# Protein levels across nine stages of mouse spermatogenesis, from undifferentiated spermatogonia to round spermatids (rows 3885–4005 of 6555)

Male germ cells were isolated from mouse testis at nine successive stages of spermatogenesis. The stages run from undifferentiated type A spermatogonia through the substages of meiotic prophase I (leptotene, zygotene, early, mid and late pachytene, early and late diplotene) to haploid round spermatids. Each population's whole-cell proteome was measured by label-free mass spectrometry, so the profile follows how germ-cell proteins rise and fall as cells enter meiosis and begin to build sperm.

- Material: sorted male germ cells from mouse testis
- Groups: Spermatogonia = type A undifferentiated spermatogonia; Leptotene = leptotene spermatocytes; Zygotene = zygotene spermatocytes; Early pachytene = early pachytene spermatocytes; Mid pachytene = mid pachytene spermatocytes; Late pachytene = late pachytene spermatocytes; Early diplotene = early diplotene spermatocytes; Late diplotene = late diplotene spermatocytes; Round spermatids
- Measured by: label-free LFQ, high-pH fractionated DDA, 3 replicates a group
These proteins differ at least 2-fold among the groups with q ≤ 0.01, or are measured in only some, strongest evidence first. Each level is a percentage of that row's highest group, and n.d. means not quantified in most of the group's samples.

| gene | protein | Spermatogonia | Leptotene | Zygotene | Early pachytene | Mid pachytene | Late pachytene | Early diplotene | Late diplotene | Round spermatids |
| --- | --- | --- | --- | --- | --- | --- | --- | --- | --- | --- |
| Kiaa1328 | Protein hinderin | 24 | 33 | 41 | 55 | 62 | 94 | 100 | 76 | 66 |
| Nup133 | Nuclear pore complex protein Nup133 | 76 | 74 | 86 | 100 | 79 | 47 | 53 | 52 | 38 |
| Penk | Proenkephalin-A | n.d. | n.d. | n.d. | n.d. | 7 | 7 | n.d. | 19 | 100 |
| Xxylt1 | Xyloside xylosyltransferase 1 | 100 | 88 | 84 | 69 | 23 | 18 | n.d. | n.d. | 38 |
| Ap1m2 | AP-1 complex subunit mu-2 | 100 | n.d. | 13 | 12 | n.d. | n.d. | n.d. | n.d. | n.d. |
| Stat1 | Signal transducer and activator of transcription 1 | 78 | 100 | 52 | 40 | 36 | 47 | 50 | 49 | 42 |
| Ung | Uracil-DNA glycosylase | 100 | 65 | 25 | 15 | 12 | n.d. | 36 | 48 | 46 |
| Gpd2 | Glycerol-3-phosphate dehydrogenase, mitochondrial | 100 | 9 | 12 | 33 | 14 | 18 | 3 | 4 | 50 |
| Rbfox2/Rbfox1 | RNA binding protein fox-1 homolog 2 | 100 | 28 | 51 | 51 | 75 | 59 | 22 | 30 | 35 |
| Sqor | Sulfide:quinone oxidoreductase, mitochondrial | 100 | n.d. | 7 | 16 | n.d. | n.d. | n.d. | n.d. | 63 |
| Dhodh | Dihydroorotate dehydrogenase (quinone), mitochondrial | 100 | 69 | 97 | 90 | 49 | 41 | 22 | 26 | 16 |
| Cops9 | COP9 signalosome complex subunit 9 | 68 | 8 | n.d. | n.d. | 69 | 51 | 100 | 18 | 75 |
| Copg2 | Coatomer subunit gamma-2 | 43 | 47 | 52 | 64 | 82 | 90 | 89 | 100 | 93 |
| Dars1 | Aspartate--tRNA ligase, cytoplasmic | 44 | 46 | 54 | 60 | 87 | 84 | 97 | 94 | 100 |
| Q5EBG8 | Uncharacterized protein C1orf50 homolog | 60 | 62 | 29 | 26 | 42 | 32 | 43 | 54 | 100 |
| Smarcd1 | SWI/SNF-related matrix-associated actin-dependent regulator of chromatin subfamily D member 1 | 51 | 38 | 40 | 65 | 83 | 91 | 100 | 97 | 69 |
| Ahsa1 | Activator of 90 kDa heat shock protein ATPase homolog 1 | 78 | 68 | 38 | 51 | 79 | 79 | 71 | 89 | 100 |
| Syncrip | Heterogeneous nuclear ribonucleoprotein Q | 96 | 100 | 83 | 62 | 47 | 45 | 44 | 47 | 48 |
| Trim33 | E3 ubiquitin-protein ligase TRIM33 | 65 | 84 | 48 | 42 | 40 | 53 | 67 | 78 | 100 |
| Mettl13 | eEF1A lysine and N-terminal methyltransferase | 100 | 79 | 54 | 51 | 49 | 33 | 34 | 36 | 33 |
| Uba5 | Ubiquitin-like modifier-activating enzyme 5 | 40 | 78 | 100 | 60 | 48 | 36 | 23 | 30 | 33 |
| Pdcl3 | Phosducin-like protein 3 | 100 | 51 | 22 | 19 | n.d. | n.d. | n.d. | n.d. | n.d. |
| Gng2 | Guanine nucleotide-binding protein G(I)/G(S)/G(O) subunit gamma-2 | 100 | n.d. | 7 | n.d. | n.d. | n.d. | n.d. | n.d. | n.d. |
| Agpat3 | 1-acyl-sn-glycerol-3-phosphate acyltransferase gamma | 31 | 15 | 28 | 97 | 45 | 40 | 61 | 78 | 100 |
| Srrm1 | Serine/arginine repetitive matrix protein 1 | 50 | 43 | 38 | 54 | 72 | 100 | 97 | 92 | 98 |
| Lrrc41 | Leucine-rich repeat-containing protein 41 | 61 | 57 | 27 | 87 | 100 | 55 | 49 | 55 | 77 |
| Gtf2a1l | TFIIA-alpha and beta-like factor | n.d. | n.d. | n.d. | 3 | 22 | 16 | 22 | 35 | 100 |
| Atg2b | Autophagy-related protein 2 homolog B | 39 | 71 | 89 | 80 | 100 | 92 | 88 | 60 | 66 |
| Tcp1 | T-complex protein 1 subunit alpha | 53 | 57 | 42 | 44 | 75 | 72 | 71 | 86 | 100 |
| Znf207 | BUB3-interacting and GLEBS motif-containing protein ZNF207 | 43 | 36 | 24 | 45 | 69 | 83 | 62 | 75 | 100 |
| Col2a1 | Collagen alpha-1(II) chain | 24 | 26 | 60 | 100 | 65 | 59 | 78 | 81 | 68 |
| Hps6 | BLOC-2 complex member HPS6 | 16 | 15 | 15 | 15 | 61 | 71 | 100 | 90 | 73 |
| Taf6l | TAF6-like RNA polymerase II p300/CBP-associated factor-associated factor 65 kDa subunit 6L | 100 | 80 | 57 | 58 | 35 | 28 | 27 | 31 | 46 |
| Q9D7E4 | UPF0449 protein C19orf25 homolog | 23 | 24 | 29 | 41 | 69 | 75 | 64 | 100 | 62 |
| Spdl1 | Protein Spindly | 41 | 35 | 100 | 48 | 65 | 82 | 52 | 44 | 29 |
| Arf5 | ADP-ribosylation factor 5 | 39 | 61 | 50 | 52 | 18 | 35 | 14 | 99 | 100 |
| Rfc2 | Replication factor C subunit 2 | 100 | 99 | 84 | 68 | 53 | 44 | 40 | 43 | 49 |
| Kat14 | Cysteine-rich protein 2-binding protein | 100 | 93 | 46 | 38 | 9 | n.d. | n.d. | n.d. | n.d. |
| Coq9 | Ubiquinone biosynthesis protein COQ9, mitochondrial | 27 | 60 | 94 | 100 | 54 | 59 | 74 | 85 | 61 |
| Efcab5 | EF-hand calcium-binding domain-containing protein 5 | 24 | 28 | 19 | 6 | 7 | 29 | 64 | 100 | 63 |
| Etfb | Electron transfer flavoprotein subunit beta | 85 | 92 | 100 | 90 | 60 | 39 | 37 | 36 | 47 |
| Yod1 | Ubiquitin thioesterase OTU1 | n.d. | n.d. | 22 | 18 | 51 | 69 | 53 | 77 | 100 |
| Psmb5 | Proteasome subunit beta type-5 | 63 | 79 | 38 | 47 | 79 | 70 | 79 | 81 | 100 |
| Zbtb43 | Zinc finger and BTB domain-containing protein 43 | 19 | 10 | n.d. | n.d. | n.d. | 27 | 100 | 37 | 35 |
| Gli3 | Transcriptional activator GLI3 | 100 | n.d. | n.d. | n.d. | n.d. | 11 | 15 | 13 | 10 |
| Abcc1 | Multidrug resistance-associated protein 1 | 51 | 100 | 59 | 36 | 37 | 28 | 14 | 17 | 21 |
| Cenpk | Centromere protein K | 24 | 96 | 100 | 100 | 38 | 30 | 33 | 40 | 34 |
| Rufy3 | Protein RUFY3 | 31 | 100 | 69 | 65 | 80 | 61 | 54 | 56 | 68 |
| Arfgef2 | Brefeldin A-inhibited guanine nucleotide-exchange protein 2 | 32 | 66 | 100 | 87 | 67 | 57 | 57 | 60 | 67 |
| Mzt1 | Mitotic-spindle organizing protein 1 | 35 | 100 | 70 | 32 | 38 | 18 | 26 | 23 | 22 |
| Zfyve19 | Abscission/NoCut checkpoint regulator | 25 | 89 | 100 | 52 | 77 | 97 | 98 | 87 | 83 |
| Haus1 | HAUS augmin-like complex subunit 1 | 41 | 45 | 39 | 42 | 60 | 53 | 79 | 100 | 95 |
| Ahcy | Adenosylhomocysteinase | 100 | 66 | 56 | 57 | 60 | 51 | 44 | 40 | 50 |
| Zswim8 | Zinc finger SWIM domain-containing protein 8 | 32 | 59 | 58 | 68 | 100 | 79 | 94 | 68 | 64 |
| Tmem248 | Transmembrane protein 248 | 13 | n.d. | 48 | 46 | 52 | 11 | 11 | n.d. | 100 |
| Zer1 | Protein zer-1 homolog | 49 | 48 | 40 | 27 | 61 | 56 | 74 | 81 | 100 |
| Aak1 | AP2-associated protein kinase 1 | 47 | 100 | 97 | 83 | 62 | 57 | 40 | 40 | 58 |
| Psmd14 | 26S proteasome non-ATPase regulatory subunit 14 | 94 | 55 | 34 | 50 | 88 | 69 | 92 | 94 | 100 |
| Mat2b | Methionine adenosyltransferase 2 subunit beta | 91 | 100 | 50 | 51 | 43 | 50 | 39 | 31 | 37 |
| Thy1 | Thy-1 membrane glycoprotein | 100 | 5 | n.d. | n.d. | n.d. | n.d. | n.d. | n.d. | n.d. |
| Txnl1 | Thioredoxin-like protein 1 | 58 | 100 | 68 | 48 | 45 | 38 | 34 | 50 | 44 |
| Kxd1 | KxDL motif-containing protein 1 | 25 | 22 | 31 | 27 | 44 | 69 | 55 | 100 | 76 |
| Aars1 | Alanine--tRNA ligase, cytoplasmic | 100 | 71 | 54 | 41 | 55 | 59 | 63 | 81 | 83 |
| Poglut1 | Protein O-glucosyltransferase 1 | 100 | 49 | 67 | 30 | 11 | 16 | 11 | 11 | 14 |
| Cct5 | T-complex protein 1 subunit epsilon | 65 | 59 | 42 | 42 | 64 | 73 | 82 | 91 | 100 |
| Faf2 | FAS-associated factor 2 | 49 | 34 | 46 | 61 | 59 | 66 | 68 | 100 | 78 |
| Elac2 | Zinc phosphodiesterase ELAC protein 2 | 82 | 100 | 79 | 63 | 55 | 57 | 48 | 36 | 47 |
| Dnm2 | Dynamin-2 | 43 | 59 | 54 | 51 | 68 | 86 | 94 | 97 | 100 |
| Ube2l3 | Ubiquitin-conjugating enzyme E2 L3 | 58 | 66 | 34 | 40 | 67 | 66 | 47 | 88 | 100 |
| Snapin | SNARE-associated protein Snapin | 36 | 65 | 69 | 57 | 90 | 100 | 89 | 96 | 82 |
| Svil | Supervillin | 100 | 7 | n.d. | 24 | 41 | 33 | n.d. | 7 | n.d. |
| Wipf3 | WAS/WASL-interacting protein family member 3 | 100 | 71 | 42 | 39 | 10 | n.d. | n.d. | n.d. | 17 |
| Mx1 | Interferon-induced GTP-binding protein Mx1 | 100 | 32 | 31 | 14 | 16 | 18 | 42 | 31 | 47 |
| Catsperg1 | Cation channel sperm-associated protein subunit gamma 1 | n.d. | n.d. | n.d. | n.d. | n.d. | 13 | 22 | 65 | 100 |
| Cpq | Carboxypeptidase Q | 100 | 75 | 78 | 93 | 51 | 38 | 35 | 37 | 43 |
| Ino80c | INO80 complex subunit C | 29 | 34 | 48 | 62 | 100 | 81 | 74 | 74 | 73 |
| Csnk1g1 | Casein kinase I isoform gamma-1 | 75 | 84 | 100 | 100 | 32 | 22 | 32 | 37 | 52 |
| Thoc2 | THO complex subunit 2 | 65 | 74 | 100 | 87 | 47 | 49 | 51 | 35 | 37 |
| Med15 | Mediator of RNA polymerase II transcription subunit 15 | 100 | 73 | 62 | 63 | 45 | 39 | 28 | 32 | 39 |
| Mettl1 | tRNA (guanine-N(7)-)-methyltransferase | 100 | 77 | 63 | 64 | 31 | 36 | 17 | 15 | 27 |
| Tmco1 | Calcium load-activated calcium channel | 100 | 57 | 75 | 70 | 32 | 24 | n.d. | 25 | 31 |
| Anapc2 | Anaphase-promoting complex subunit 2 | 100 | 57 | 51 | 56 | 51 | 38 | 27 | 18 | 27 |
| Usp5 | Ubiquitin carboxyl-terminal hydrolase 5 | 64 | 51 | 44 | 49 | 84 | 93 | 100 | 98 | 97 |
| Utp14b | U3 small nucleolar RNA-associated protein 14 homolog B | 100 | 70 | 92 | 60 | 81 | 67 | 48 | 33 | 38 |
| Znf706 | Zinc finger protein 706 | 41 | 65 | 100 | 57 | 56 | 46 | 22 | 26 | 30 |
| Pgm2l1 | Glucose 1,6-bisphosphate synthase | 43 | 88 | 100 | 62 | 48 | 38 | 38 | 49 | 64 |
| Kcnmb4 | Calcium-activated potassium channel subunit beta-4 | n.d. | n.d. | n.d. | n.d. | n.d. | 17 | 57 | 100 | 51 |
| Mtco1 | Cytochrome c oxidase subunit 1 | 57 | 32 | 23 | 37 | 66 | n.d. | 47 | 60 | 100 |
| Agap3 | Arf-GAP with GTPase, ANK repeat and PH domain-containing protein 3 | 100 | 37 | 26 | 39 | 57 | 42 | 26 | 18 | 30 |
| Ccdc137 | Coiled-coil domain-containing protein 137 | 28 | 100 | 89 | 45 | 30 | 18 | 14 | 7 | 11 |
| Eif4e | Eukaryotic translation initiation factor 4E | 41 | 62 | 36 | 45 | 49 | 56 | 75 | 81 | 100 |
| Q24JP4 | Uncharacterized protein C5orf47 homolog | n.d. | 15 | 71 | 72 | 100 | 94 | 38 | 17 | 24 |
| Abhd12 | Lysophosphatidylserine lipase ABHD12 | 46 | 36 | 100 | 71 | 34 | 33 | 43 | 37 | 43 |
| Fam114a2 | Protein FAM114A2 | 46 | 34 | 45 | 46 | 82 | 100 | 78 | 87 | 86 |
| Ormdl2 | ORM1-like protein 2 | 25 | 100 | 87 | 40 | 19 | 17 | 21 | 43 | 49 |
| Ipo8 | Importin-8 | 100 | 79 | 14 | 12 | 15 | 10 | 15 | 8 | 18 |
| Tmx3 | Protein disulfide-isomerase TMX3 | 78 | 77 | 100 | 93 | 57 | 28 | 42 | 54 | 90 |
| Etv3 | ETS translocation variant 3 | 31 | 27 | n.d. | 20 | 88 | 100 | 63 | 20 | 31 |
| Nxf1 | Nuclear RNA export factor 1 | 49 | 51 | 42 | 56 | 77 | 85 | 89 | 100 | 95 |
| Uba6 | Ubiquitin-like modifier-activating enzyme 6 | 41 | 73 | 100 | 77 | 72 | 70 | 54 | 52 | 61 |
| Ctdspl2 | CTD small phosphatase-like protein 2 | 66 | 94 | 31 | 59 | 83 | 82 | 100 | 90 | 56 |
| Inha | Inhibin alpha chain | 100 | n.d. | 9 | 12 | n.d. | n.d. | n.d. | 12 | n.d. |
| Dmxl1 | DmX-like protein 1 | 25 | 89 | 100 | 71 | 54 | 66 | 65 | 55 | 57 |
| Gtdc1 | tRNA-queuosine alpha-mannosyltransferase | 27 | 42 | 94 | 74 | 100 | 91 | 79 | 85 | 96 |
| Gatc | Glutamyl-tRNA(Gln) amidotransferase subunit C, mitochondrial | 42 | 26 | 43 | 51 | 90 | 80 | 100 | 94 | 42 |
| Hectd1 | E3 ubiquitin-protein ligase HECTD1 | 100 | 36 | 51 | 57 | 62 | 58 | 43 | 49 | 54 |
| Morc2b | ATPase MORC2B | 21 | 21 | 35 | 12 | 61 | 68 | 57 | 71 | 100 |
| Ndufv1 | NADH dehydrogenase [ubiquinone] flavoprotein 1, mitochondrial | 54 | 42 | 56 | 69 | 76 | 89 | 86 | 100 | 90 |
| Rbbp5 | Retinoblastoma-binding protein 5 | 100 | 100 | 76 | 67 | 46 | 30 | 35 | 41 | 38 |
| Bcs1l | Mitochondrial chaperone BCS1 | 48 | 70 | 100 | 91 | 58 | 37 | 39 | 43 | 43 |
| Cyth3 | Cytohesin-3 | 19 | 100 | 59 | 28 | 10 | 8 | n.d. | n.d. | n.d. |
| Swt1 | Transcriptional protein SWT1 | 19 | 100 | 97 | 39 | 36 | 18 | 15 | 25 | 31 |
| Cpap | Centrosomal P4.1-associated protein | 46 | 62 | 28 | 48 | 90 | 90 | 96 | 100 | 47 |
| Psmc5 | 26S proteasome regulatory subunit 8 | 72 | 72 | 44 | 43 | 78 | 81 | 89 | 98 | 100 |
| Dynlrb1 | Dynein light chain roadblock-type 1 | 81 | 100 | 58 | 52 | 47 | 31 | 33 | 33 | 32 |
| Tpk1 | Thiamine pyrophosphokinase 1 | 100 | 94 | 35 | 27 | 48 | 26 | 30 | 19 | 33 |
| Nolc1 | Nucleolar and coiled-body phosphoprotein 1 | 100 | 85 | 65 | 47 | 28 | 38 | 39 | 44 | 47 |
| Phykpl | 5-phosphohydroxy-L-lysine phospho-lyase | 25 | 100 | 74 | 58 | 48 | 41 | 37 | 41 | 38 |
| Kif3c | Kinesin-like protein KIF3C | 17 | 28 | 100 | 44 | 42 | 26 | 27 | 32 | 30 |
| Rmnd5a | E3 ubiquitin-protein ligase RMND5A | 53 | 32 | 78 | 81 | 95 | 100 | 88 | 95 | 98 |
| Atat1 | Alpha-tubulin N-acetyltransferase 1 | 24 | n.d. | n.d. | 38 | 90 | 100 | 100 | 73 | 64 |